**Protein levels in human Jurkat T cells over a time course of activation**

Jurkat is a human T-cell leukaemia line widely used as a model for T-cell receptor signalling. Its proteome was measured in unstimulated cells and at 15 minutes, 6 hours and 18 hours after activation. Changes over this window range from fast signalling events to the later expression of activation-induced genes and surface receptors.

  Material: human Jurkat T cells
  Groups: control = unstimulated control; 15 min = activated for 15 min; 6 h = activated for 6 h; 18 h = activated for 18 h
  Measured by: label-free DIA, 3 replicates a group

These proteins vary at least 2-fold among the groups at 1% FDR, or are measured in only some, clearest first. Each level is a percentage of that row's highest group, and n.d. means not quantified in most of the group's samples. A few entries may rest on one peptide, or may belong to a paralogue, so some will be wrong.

Histone H2A type 1-B/E (H2AC4/H2AC25): control = 31, 15 min = 18, 6 h = 100, 18 h = 78; T cell receptor alpha variable 8-2 (TRAV8-2/TRAV8-4): control = 16, 15 min = 16, 6 h = 60, 18 h = 100; Granzyme A (GZMA): control = 11, 15 min = 10, 6 h = 19, 18 h = 100; T cell receptor alpha chain constant (TRAC): control = 18, 15 min = 16, 6 h = 63, 18 h = 100; T cell receptor alpha joining 3 (TRAJ3): control = 21, 15 min = 22, 6 h = 68, 18 h = 100; Nicotinamide N-methyltransferase (NNMT): control = 100, 15 min = 11, 6 h = 35, 18 h = 8; Lymphocyte cytosolic protein 2 (LCP2): control = 30, 15 min = 34, 6 h = 51, 18 h = 100; Galectin-1 (LGALS1): control = 24, 15 min = 24, 6 h = 28, 18 h = 100; Early activation antigen CD69 (CD69): control = n.d., 15 min = 15, 6 h = 71, 18 h = 100; CD82 antigen (CD82): control = 27, 15 min = 28, 6 h = 45, 18 h = 100; Anthrax toxin receptor 2 (ANTXR2): control = n.d., 15 min = n.d., 6 h = 11, 18 h = 100; NGFI-A-binding protein 1 (NAB1/NAB2): control = 21, 15 min = 23, 6 h = 90, 18 h = 100; T cell receptor beta variable 12-4 (TRBV12-4/TRBV12-3): control = 30, 15 min = 41, 6 h = 70, 18 h = 100; Early growth response protein 1 (EGR1): control = n.d., 15 min = 19, 6 h = 100, 18 h = 59; Histone H1.5 (H1-5): control = 36, 15 min = 34, 6 h = 45, 18 h = 100; Syntenin-1 (SDCBP): control = 30, 15 min = 34, 6 h = 63, 18 h = 100; Pro-interleukin-16 (IL16): control = 31, 15 min = 25, 6 h = 35, 18 h = 100; Zinc finger protein 512 (ZNF512): control = 24, 15 min = 25, 6 h = 36, 18 h = 100; Src-like-adapter (SLA): control = 20, 15 min = 21, 6 h = 80, 18 h = 100; NGFI-A-binding protein 2 (NAB2): control = 18, 15 min = 16, 6 h = 86, 18 h = 100; T cell receptor beta constant 1 (TRBC1): control = 40, 15 min = 39, 6 h = 79, 18 h = 100; Histone H2A type 2-C (H2AC20/H2AC18): control = 37, 15 min = 28, 6 h = 100, 18 h = 85; Integral membrane protein 2A (ITM2A): control = 42, 15 min = 40, 6 h = 63, 18 h = 100; Store-operated calcium entry-associated regulatory factor (SARAF): control = 23, 15 min = 29, 6 h = 77, 18 h = 100; Cyclic AMP-dependent transcription factor ATF-7 (ATF7): control = 18, 15 min = 27, 6 h = 100, 18 h = 58; Histone H2B type 1-K (H2BC12/H2BC12L/H2BC4/…): control = 38, 15 min = 36, 6 h = 100, 18 h = 57.
Pre-mRNA 3'-end-processing factor FIP1 (FIP1L1): control = 38, 15 min = 33, 6 h = 100, 18 h = 98; Immunoglobulin J chain (JCHAIN): control = 68, 15 min = 24, 6 h = 57, 18 h = 100; Large ribosomal subunit protein eL14 (RPL14): control = 45, 15 min = 40, 6 h = 42, 18 h = 100; ATP synthase F(0) complex subunit C1, mitochondrial (ATP5MC1/ATP5MC3/ATP5MC2): control = 31, 15 min = 33, 6 h = 44, 18 h = 100; Complement C3 (C3): control = 100, 15 min = 34, 6 h = 68, 18 h = 60; Tyrosine-protein kinase ITK/TSK (ITK): control = 40, 15 min = 39, 6 h = 54, 18 h = 100; Glutamine synthetase (GLUL): control = 100, 15 min = 99, 6 h = 68, 18 h = 41; Histone H1.0 (H1-0): control = 41, 15 min = 41, 6 h = 59, 18 h = 100; Transcription factor JunD (JUND): control = 33, 15 min = 33, 6 h = 100, 18 h = 78; Guanylate-binding protein 5 (GBP5): control = 19, 15 min = 18, 6 h = 27, 18 h = 100; Programmed cell death protein 4 (PDCD4): control = 100, 15 min = 93, 6 h = 44, 18 h = 40; Protein Jumonji (JARID2): control = 35, 15 min = 29, 6 h = 45, 18 h = 100; Trans-acting T-cell-specific transcription factor GATA-3 (GATA3): control = 38, 15 min = 44, 6 h = 90, 18 h = 100; Histone H1.4 (H1-4/H1-3/H1-2): control = 40, 15 min = 37, 6 h = 52, 18 h = 100; Ubiquitin-related modifier 1 (URM1): control = 100, 15 min = 60, 6 h = 33, 18 h = 39; Transcription factor JunB (JUNB): control = 41, 15 min = 29, 6 h = 100, 18 h = 63; Tumor necrosis factor alpha-induced protein 3 (TNFAIP3): control = 39, 15 min = 40, 6 h = 69, 18 h = 100; Mannan-binding lectin serine protease 1 (MASP1): control = 39, 15 min = n.d., 6 h = 27, 18 h = 100; U1 small nuclear ribonucleoprotein A (SNRPA): control = 60, 15 min = 88, 6 h = 100, 18 h = 47; T-cell surface glycoprotein CD5 (CD5): control = 47, 15 min = 48, 6 h = 52, 18 h = 100; Neurosecretory protein VGF (VGF): control = n.d., 15 min = n.d., 6 h = 100, 18 h = 26; Golgi reassembly-stacking protein 2 (GORASP2): control = 33, 15 min = 31, 6 h = 41, 18 h = 100; 60S ribosome subunit biogenesis protein NIP7 homolog (NIP7): control = 48, 15 min = 72, 6 h = 100, 18 h = 92; Acidic leucine-rich nuclear phosphoprotein 32 family member B (ANP32B): control = 46, 15 min = 66, 6 h = 100, 18 h = 58; Small nuclear ribonucleoprotein-associated proteins B and B' (SNRPB): control = 46, 15 min = 70, 6 h = 100, 18 h = 64; CCAAT/enhancer-binding protein beta (CEBPB): control = 52, 15 min = 60, 6 h = 100, 18 h = 28.
POTE ankyrin domain family member F (POTEF/POTEE): control = 100, 15 min = 49, 6 h = 41, 18 h = 69; Ceruloplasmin (CP): control = 100, 15 min = 25, 6 h = 92, 18 h = 84; Tubulin beta-6 chain (TUBB6): control = 100, 15 min = 73, 6 h = 27, 18 h = 74; Ras suppressor protein 1 (RSU1): control = 43, 15 min = 77, 6 h = 100, 18 h = 65; Protein Mdm4 (MDM4): control = 100, 15 min = 63, 6 h = 42, 18 h = 69; Glutathione peroxidase 3 (GPX3): control = 30, 15 min = 21, 6 h = 31, 18 h = 100; DnaJ homolog subfamily B member 5 (DNAJB5): control = 31, 15 min = 31, 6 h = 75, 18 h = 100; Transcription regulator protein BACH2 (BACH2): control = 26, 15 min = n.d., 6 h = 94, 18 h = 100; RNA-binding protein 28 (RBM28): control = 49, 15 min = 48, 6 h = 67, 18 h = 100; U2 small nuclear ribonucleoprotein A' (SNRPA1): control = 50, 15 min = 70, 6 h = 100, 18 h = 54; Myeloid-associated differentiation marker (MYADM): control = 40, 15 min = 95, 6 h = 100, 18 h = 88; Retinol dehydrogenase 10 (RDH10): control = 36, 15 min = 34, 6 h = 65, 18 h = 100; Apoptosis regulatory protein Siva (SIVA1): control = 100, 15 min = 90, 6 h = 53, 18 h = 36; Zinc finger and BTB domain-containing protein 9 (ZBTB9): control = 35, 15 min = 54, 6 h = 100, 18 h = 91; Cystatin-B (CSTB): control = 100, 15 min = 86, 6 h = 77, 18 h = 49; Zinc finger protein DPF3 (DPF3): control = 44, 15 min = 52, 6 h = 59, 18 h = 100; Cleavage and polyadenylation specificity factor subunit 7 (CPSF7): control = 56, 15 min = 45, 6 h = 92, 18 h = 100; Protein tweety homolog 3 (TTYH3): control = n.d., 15 min = 25, 6 h = 59, 18 h = 100; Tyrosine-protein phosphatase non-receptor type 7 (PTPN7): control = 49, 15 min = 49, 6 h = 66, 18 h = 100; Coiled-coil domain-containing protein 71L (CCDC71L): control = 41, 15 min = 57, 6 h = 100, 18 h = 87; Eukaryotic elongation factor 2 kinase (EEF2K): control = 100, 15 min = 96, 6 h = 52, 18 h = 46; Mitochondrial import receptor subunit TOM40 homolog (TOMM40): control = 50, 15 min = 50, 6 h = 92, 18 h = 100; LIM domain-containing protein 2 (LIMD2/LIMA1): control = 41, 15 min = 77, 6 h = 63, 18 h = 100; Long-chain fatty acid transport protein 2 (SLC27A2): control = 45, 15 min = 39, 6 h = 66, 18 h = 100; Protein NipSnap homolog 3A (NIPSNAP3A): control = 45, 15 min = 68, 6 h = 100, 18 h = 68; BTB/POZ domain-containing protein KCTD16 (KCTD16/KCTD8): control = 100, 15 min = 42, 6 h = 35, 18 h = 35.
Formin-like protein 1 (FMNL1): control = 57, 15 min = 49, 6 h = 60, 18 h = 100; E3 ubiquitin-protein ligase UHRF2 (UHRF2/UHRF1): control = 48, 15 min = 42, 6 h = 100, 18 h = 44; Pterin-4-alpha-carbinolamine dehydratase (PCBD1): control = 67, 15 min = 100, 6 h = 58, 18 h = 37; Complement C1r subcomponent (C1R): control = 41, 15 min = n.d., 6 h = 45, 18 h = 100; Centromere protein N (CENPN): control = 24, 15 min = 55, 6 h = 100, 18 h = 86; Unconventional myosin-VIIb (MYO7B): control = 100, 15 min = 98, 6 h = 79, 18 h = 49; Protein SPT2 homolog (SPTY2D1): control = 53, 15 min = 41, 6 h = 65, 18 h = 100; Ubiquitin-associated and SH3 domain-containing protein B (UBASH3B): control = 53, 15 min = 47, 6 h = 54, 18 h = 100; Leucine-rich repeat-containing protein 57 (LRRC57): control = 36, 15 min = 60, 6 h = 100, 18 h = 47; Protein C19orf12 (C19orf12): control = 100, 15 min = 66, 6 h = 33, 18 h = 41; Kinesin-like protein KIF23 (KIF23): control = 47, 15 min = 54, 6 h = 65, 18 h = 100; 3-hydroxy-3-methylglutaryl-coenzyme A reductase (HMGCR): control = 41, 15 min = 51, 6 h = 100, 18 h = 84; Protein phosphatase Slingshot homolog 2 (SSH2): control = 74, 15 min = 77, 6 h = 100, 18 h = 41; Cytokine receptor common subunit gamma (IL2RG): control = 44, 15 min = 43, 6 h = 70, 18 h = 100; Vascular endothelial zinc finger 1 (VEZF1): control = 44, 15 min = 57, 6 h = 100, 18 h = 75; Regulator of G-protein signaling 3 (RGS3): control = 40, 15 min = 36, 6 h = 42, 18 h = 100; T-cell differentiation antigen CD6 (CD6): control = 45, 15 min = 41, 6 h = 55, 18 h = 100; Zinc finger protein Aiolos (IKZF3): control = 34, 15 min = 45, 6 h = 100, 18 h = 100; Scavenger receptor cysteine-rich domain-containing protein DMBT1 (DMBT1): control = 30, 15 min = n.d., 6 h = 52, 18 h = 100; Zinc finger and BTB domain-containing protein 1 (ZBTB1): control = 46, 15 min = 59, 6 h = 80, 18 h = 100; Putative heat shock protein HSP 90-beta 2 (HSP90AB2P): control = 100, 15 min = 52, 6 h = 35, 18 h = 36; Heterogeneous nuclear ribonucleoprotein C-like 3 (HNRNPCL3/HNRNPCL1/HNRNPCL4): control = 95, 15 min = 52, 6 h = 100, 18 h = 36; Vasodilator-stimulated phosphoprotein (VASP): control = 48, 15 min = 50, 6 h = 92, 18 h = 100; Solute carrier family 2, facilitated glucose transporter member 3 (SLC2A3/SLC2A14): control = 37, 15 min = 50, 6 h = 62, 18 h = 100; Osteopetrosis-associated transmembrane protein 1 (OSTM1): control = 29, 15 min = 78, 6 h = 83, 18 h = 100; Heat shock protein beta-2 (HSPB2): control = 100, 15 min = n.d., 6 h = 29, 18 h = n.d..
N-acetyllactosaminide beta-1,3-N-acetylglucosaminyltransferase 2 (B3GNT2): control = 57, 15 min = 35, 6 h = 70, 18 h = 100; Plasminogen receptor (KT) (PLGRKT): control = 41, 15 min = 64, 6 h = 66, 18 h = 100; Nuclear transcription factor Y subunit alpha (NFYA): control = 34, 15 min = 100, 6 h = 84, 18 h = 56; Induced myeloid leukemia cell differentiation protein Mcl-1 (MCL1): control = 53, 15 min = 45, 6 h = 100, 18 h = 83; Serum amyloid A-4 protein (SAA4): control = 100, 15 min = 37, 6 h = 83, 18 h = 94; Ectonucleotide pyrophosphatase/phosphodiesterase family member 1 (ENPP1): control = 58, 15 min = 40, 6 h = n.d., 18 h = 100; BCL-6 corepressor (BCOR): control = 45, 15 min = 42, 6 h = 100, 18 h = 56; Phosphatidylglycerophosphatase and protein-tyrosine phosphatase 1 (PTPMT1): control = 57, 15 min = 41, 6 h = 47, 18 h = 100; Cathepsin G (CTSG): control = 100, 15 min = 69, 6 h = 69, 18 h = 38; Dolichyl-diphosphooligosaccharide--protein glycosyltransferase subunit TMEM258 (TMEM258): control = 39, 15 min = 96, 6 h = 85, 18 h = 100; Ragulator complex protein LAMTOR4 (LAMTOR4): control = 100, 15 min = 75, 6 h = 32, 18 h = 43; Rho GTPase-activating protein 11A (ARHGAP11A): control = 49, 15 min = 43, 6 h = 100, 18 h = 65; Protein zyg-11 homolog B (ZYG11B): control = 100, 15 min = 89, 6 h = 37, 18 h = 37; Protein phosphatase 1 regulatory inhibitor subunit 16B (PPP1R16B): control = n.d., 15 min = 34, 6 h = 46, 18 h = 100; Lysophosphatidylcholine acyltransferase 2 (LPCAT2): control = 38, 15 min = 61, 6 h = 100, 18 h = 70; Sodium/myo-inositol cotransporter (SLC5A3): control = 100, 15 min = 36, 6 h = 97, 18 h = 39; Zinc finger protein 708 (ZNF708/ZNF66): control = 51, 15 min = 36, 6 h = 66, 18 h = 100; Spatacsin (SPG11): control = 88, 15 min = 42, 6 h = 100, 18 h = 71; AF4/FMR2 family member 3 (AFF3): control = 36, 15 min = 41, 6 h = 57, 18 h = 100; Homocysteine-responsive endoplasmic reticulum-resident ubiquitin-like domain member 1 protein (HERPUD1): control = 38, 15 min = 43, 6 h = 100, 18 h = 47; Sialidase-1 (NEU1): control = 55, 15 min = 41, 6 h = 89, 18 h = 100; Protein PRRC1 (PRRC1): control = 47, 15 min = 81, 6 h = 100, 18 h = 100; Zinc finger protein 3 (ZNF3): control = 40, 15 min = 49, 6 h = 100, 18 h = 93; Sodium- and chloride-dependent taurine transporter (SLC6A6): control = 100, 15 min = 58, 6 h = 65, 18 h = 47; Cyclin-K (CCNK): control = 62, 15 min = 49, 6 h = 77, 18 h = 100; Protein MMP24OS (MMP24OS): control = 39, 15 min = 85, 6 h = 100, 18 h = 77.
Semaphorin-7A (SEMA7A): control = 63, 15 min = 43, 6 h = 100, 18 h = 85; Tyrosine-protein kinase Fyn (FYN): control = 36, 15 min = 37, 6 h = 57, 18 h = 100; Biotin--protein ligase (HLCS): control = 82, 15 min = 43, 6 h = 67, 18 h = 100; Fibronectin type-III domain-containing protein 3A (FNDC3A): control = 54, 15 min = 49, 6 h = 85, 18 h = 100; Cytoskeleton-associated protein 2-like (CKAP2L): control = 45, 15 min = 43, 6 h = 65, 18 h = 100; Tetratricopeptide repeat protein 13 (TTC13): control = 44, 15 min = 97, 6 h = 100, 18 h = 79; Activity-dependent neuroprotector homeobox protein 2 (ADNP2): control = 39, 15 min = 70, 6 h = 100, 18 h = 82; Transmembrane protein 223 (TMEM223): control = 100, 15 min = 45, 6 h = 78, 18 h = 70; Granzyme M (GZMM): control = 80, 15 min = 100, 6 h = 66, 18 h = 44; Nuclear envelope pore membrane protein POM 121C (POM121C/POM121): control = 46, 15 min = 62, 6 h = 100, 18 h = 61; Bax inhibitor 1 (TMBIM6): control = 79, 15 min = 48, 6 h = 92, 18 h = 100; DNA oxidative demethylase ALKBH2 (ALKBH2): control = 82, 15 min = 100, 6 h = 47, 18 h = 62; Integral membrane protein 2C (ITM2C): control = 59, 15 min = 45, 6 h = 73, 18 h = 100; Neurogenic locus notch homolog protein 3 (NOTCH3): control = 100, 15 min = 84, 6 h = 69, 18 h = 48; Retroelement silencing factor 1 (RESF1): control = 84, 15 min = 85, 6 h = 100, 18 h = 47; Ribosome production factor 2 homolog (RPF2): control = 66, 15 min = 46, 6 h = 94, 18 h = 100; Cleavage and polyadenylation specificity factor subunit 6 (CPSF6): control = 80, 15 min = 49, 6 h = 75, 18 h = 100; Vacuole membrane protein 1 (VMP1): control = 46, 15 min = 55, 6 h = 78, 18 h = 100; GPN-loop GTPase 3 (GPN3): control = 65, 15 min = 100, 6 h = 50, 18 h = 77; Runt-related transcription factor 3 (RUNX3): control = 48, 15 min = 49, 6 h = 81, 18 h = 100; Phorbol-12-myristate-13-acetate-induced protein 1 (PMAIP1): control = 48, 15 min = 46, 6 h = 85, 18 h = 100; G/T mismatch-specific thymine DNA glycosylase (TDG): control = 52, 15 min = 50, 6 h = 70, 18 h = 100; Pre-B-cell leukemia transcription factor 2 (PBX2): control = 50, 15 min = 49, 6 h = 78, 18 h = 100; Polyhomeotic-like protein 1 (PHC1): control = 49, 15 min = 52, 6 h = 100, 18 h = 94; Interleukin-1 receptor accessory protein (IL1RAP): control = 72, 15 min = 49, 6 h = 77, 18 h = 100.

The early activation antigen CD69 is not detected in resting cells and is highest at 18 hours, while the immediate-early transcription factors EGR1 and JUNB peak at 6 hours, as expected for an activation time course. Jurkat's own T-cell receptor alpha and beta chains (TRAV8-4/TRAJ3 and TRBV12-3 with their constant regions), granzyme A and galectin-1 are all highest at 18 hours.